Proteome of mouse TRF2ts embryonic fibroblasts after Ube2d3 knockdown or PP2A inhibition, with telomeres capped or uncapped

These mouse embryonic fibroblasts lack endogenous Trf2 and p53 and carry a temperature-sensitive TRF2. At 32 °C the telomeres stay protected; a shift to 37 °C inactivates TRF2, exposing chromosome ends to ATM-driven DNA damage signalling and end-joining repair. Cells carried either a scrambled control shRNA or an shRNA against Ube2d3, a ubiquitin-conjugating enzyme that works with the ubiquitin ligase RNF168, or were treated for 15 h with LB100, an inhibitor of the phosphatase PP2A. Each condition was sampled at 32 °C and after 3 h at 37 °C.

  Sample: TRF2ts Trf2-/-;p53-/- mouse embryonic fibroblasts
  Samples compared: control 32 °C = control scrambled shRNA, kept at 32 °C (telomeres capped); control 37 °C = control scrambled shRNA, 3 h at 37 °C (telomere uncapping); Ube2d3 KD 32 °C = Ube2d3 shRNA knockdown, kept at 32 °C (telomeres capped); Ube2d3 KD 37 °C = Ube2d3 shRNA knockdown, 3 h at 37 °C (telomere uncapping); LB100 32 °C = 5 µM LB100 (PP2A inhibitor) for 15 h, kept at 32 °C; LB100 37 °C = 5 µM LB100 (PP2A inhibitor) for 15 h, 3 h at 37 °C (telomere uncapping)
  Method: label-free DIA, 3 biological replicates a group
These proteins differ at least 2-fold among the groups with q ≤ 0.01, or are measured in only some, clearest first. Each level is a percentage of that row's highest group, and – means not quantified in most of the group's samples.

gene,accession,name,control 32 °C,control 37 °C,Ube2d3 KD 32 °C,Ube2d3 KD 37 °C,LB100 32 °C,LB100 37 °C
Hmox1,P14901,Heme oxygenase 1,31,34,26,29,99,100
Prl2c2,P04095,Prolactin-2C2,30,19,35,23,100,70
Ndrg1,Q62433,Protein NDRG1,39,39,40,37,97,100
Rsrp1,Q3UC65,Arginine/serine-rich protein 1,–,89,–,93,13,100
Adamts1,P97857,A disintegrin and metalloproteinase with thrombospondin motifs 1,45,35,26,29,100,72
Ccnd1,P25322,G1/S-specific cyclin-D1,100,78,97,77,44,40
Htra1,Q9R118,Serine protease HTRA1,36,37,34,31,100,72
Sqstm1,Q64337,Sequestosome-1,45,46,49,49,100,95
Acot2,Q9QYR9,"Acyl-coenzyme A thioesterase 2, mitochondrial",41,40,41,42,100,95
Errfi1,Q99JZ7,ERBB receptor feedback inhibitor 1,87,100,65,88,26,45
Gpt2,Q8BGT5,Alanine aminotransferase 2,43,48,47,54,97,100
Tk1,P04184,"Thymidine kinase, cytosolic",91,78,100,91,53,38
Psph,Q99LS3,Phosphoserine phosphatase,55,56,49,54,93,100
Aldh1l2,Q8K009,Mitochondrial 10-formyltetrahydrofolate dehydrogenase,48,48,48,46,100,98
Zfand2a,Q9JII7,AN1-type zinc finger protein 2A,17,36,21,41,42,100
Bnc1,O35914,Zinc finger protein basonuclin-1,91,72,100,56,55,29
Col1a1,P11087,Collagen alpha-1(I) chain,100,98,56,46,71,61
Ung,P97931,Uracil-DNA glycosylase,93,94,60,100,21,60
Lrrc58,Q3UGP9,Leucine-rich repeat-containing protein 58,100,96,70,74,41,42
Ube2d3,P61079,Ubiquitin-conjugating enzyme E2 D3,99,100,36,32,73,91
Hspa1b/Hspa1a,P17879,Heat shock 70 kDa protein 1B,49,94,57,100,61,84
Gpnmb,Q99P91,Transmembrane glycoprotein NMB,44,44,57,54,98,100
Dcaf15,Q6PFH3,DDB1- and CUL4-associated factor 15,96,45,100,68,67,36
Cuedc2,Q9CXX9,CUE domain-containing protein 2,73,94,83,100,48,75
Stbd1,Q8C7E7,Starch-binding domain-containing protein 1,48,–,27,26,100,62
Hspa1l,P16627,Heat shock 70 kDa protein 1-like,50,98,53,100,56,87
Tnc,Q80YX1,Tenascin,74,40,96,78,100,70
Tasor2,Q5DTT3,Protein TASOR 2,84,53,100,60,78,50
Slc1a4,O35874,Neutral amino acid transporter A,47,49,52,47,100,99
Cebpb,P28033,CCAAT/enhancer-binding protein beta,57,50,61,58,100,82
Zfpm2,Q8CCH7,Zinc finger protein ZFPM2,94,68,100,80,46,37
Tgoln1,Q62313,Trans-Golgi network integral membrane protein 1,53,54,43,52,86,100
Clspn,Q80YR7,Claspin,87,60,100,62,58,47
Ddr2,Q62371,Discoidin domain-containing receptor 2,46,56,50,47,100,96
N4bp3,Q8C7U1,NEDD4-binding protein 3,56,31,96,100,29,42
Phlda1,Q62392,Pleckstrin homology-like domain family A member 1,100,90,91,87,45,55
Tceal8,Q9CZY2,Transcription elongation factor A protein-like 8,57,79,42,64,68,100
Terf1,P70371,Telomeric repeat-binding factor 1,73,57,100,75,66,41
Kif18a,Q91WD7,Kinesin-like protein KIF18A,87,65,100,72,61,45
Tstd2,Q3U269,Thiosulfate sulfurtransferase/rhodanese-like domain-containing protein 2,100,58,96,52,91,48
Glce,Q9EPS3,D-glucuronyl C5-epimerase,70,39,55,51,100,87
Saraf,Q8R3Q0,Store-operated calcium entry-associated regulatory factor,37,60,80,97,90,100
Orc6,Q9WUJ8,Origin recognition complex subunit 6,79,78,100,85,51,44
Siah1b,Q06985,E3 ubiquitin-protein ligase SIAH1B,66,69,100,80,54,38
Rps6ka6,Q7TPS0,Ribosomal protein S6 kinase alpha-6,93,77,100,89,45,73
Bcr,Q6PAJ1,Breakpoint cluster region protein,90,100,98,93,47,73
Sdc4,O35988,Syndecan-4,52,47,54,36,100,83
Sox2,P48432,Transcription factor SOX-2,100,39,91,39,92,47
Thbs2,Q03350,Thrombospondin-2,60,50,100,75,61,57
Mns1,Q61884,Meiosis-specific nuclear structural protein 1,76,94,83,100,43,78
Cav2,Q9WVC3,Caveolin-2,79,88,58,49,100,85
Lsm11,Q8BUV6,U7 snRNA-associated Sm-like protein LSm11,85,93,100,77,65,44
Casp8ap2,Q9WUF3,CASP8-associated protein 2,78,36,100,78,59,39
Ereg,Q61521,Proepiregulin,52,64,100,90,44,42
Slc6a8,Q8VBW1,Sodium- and chloride-dependent creatine transporter 1,45,64,53,60,83,100
Ier5,O89113,Immediate early response gene 5 protein,83,50,81,64,100,61
Atp1b1,P14094,Sodium/potassium-transporting ATPase subunit beta-1,52,51,73,49,95,100
Frk,Q922K9,Tyrosine-protein kinase FRK,69,88,80,40,61,100
Rasa3,Q60790,Ras GTPase-activating protein 3,88,74,100,49,62,51
Lcmt2,Q8BYR1,tRNA wybutosine-synthesizing protein 4,95,49,95,62,100,66
Mt2,P02798,Metallothionein-2,38,39,66,100,54,59
Cd109,Q8R422,CD109 antigen,99,97,63,49,100,97
Emilin2,Q8K482,EMILIN-2,74,49,100,77,97,70
Nid1,P10493,Nidogen-1,63,47,58,52,100,73
Cdk7,Q03147,Cyclin-dependent kinase 7,66,75,100,76,65,42
Clcn7,O70496,H(+)/Cl(-) exchange transporter 7,41,49,54,52,82,100
Rnf187,Q8BFX1,E3 ubiquitin-protein ligase RNF187,98,82,100,90,60,45
Atf6,F6VAN0,Cyclic AMP-dependent transcription factor ATF-6 alpha,70,56,85,44,100,58
Pdcd4,Q61823,Programmed cell death protein 4,47,57,88,76,100,89
Cadm1,Q8R5M8,Cell adhesion molecule 1,83,44,100,70,81,75
Laptm4a,Q60961,Lysosomal-associated transmembrane protein 4A,58,49,66,45,92,100
Agtpbp1,Q641K1,Cytosolic carboxypeptidase 1,85,81,100,85,65,48
Spindoc,Q05AH6,Spindlin interactor and repressor of chromatin-binding protein,83,59,91,100,69,46
Snapc1,Q8K0S9,snRNA-activating protein complex subunit 1,70,87,75,100,48,64
Rrn3,B2RS91,RNA polymerase I-specific transcription initiation factor RRN3,84,88,86,100,79,47
Cep350,E9Q309,Centrosome-associated protein 350,100,98,75,98,49,71
Proser2,Q8C5R2,Proline and serine-rich protein 2,59,81,100,95,50,49

LB100 raises a group of stress-response proteins: NRF2 targets such as heme oxygenase 1 and sequestosome-1, and amino-acid response enzymes such as Psph, Gpt2, Aldh1l2 and the transporter Slc1a4. Cyclin D1 and thymidine kinase fall, consistent with slower proliferation. Ube2d3 itself is reduced in the knockdown cells, while Hsp70 (Hspa1a/b) rises at 37 °C under every treatment, so part of the 32 versus 37 °C difference reflects the temperature shift rather than telomere uncapping alone.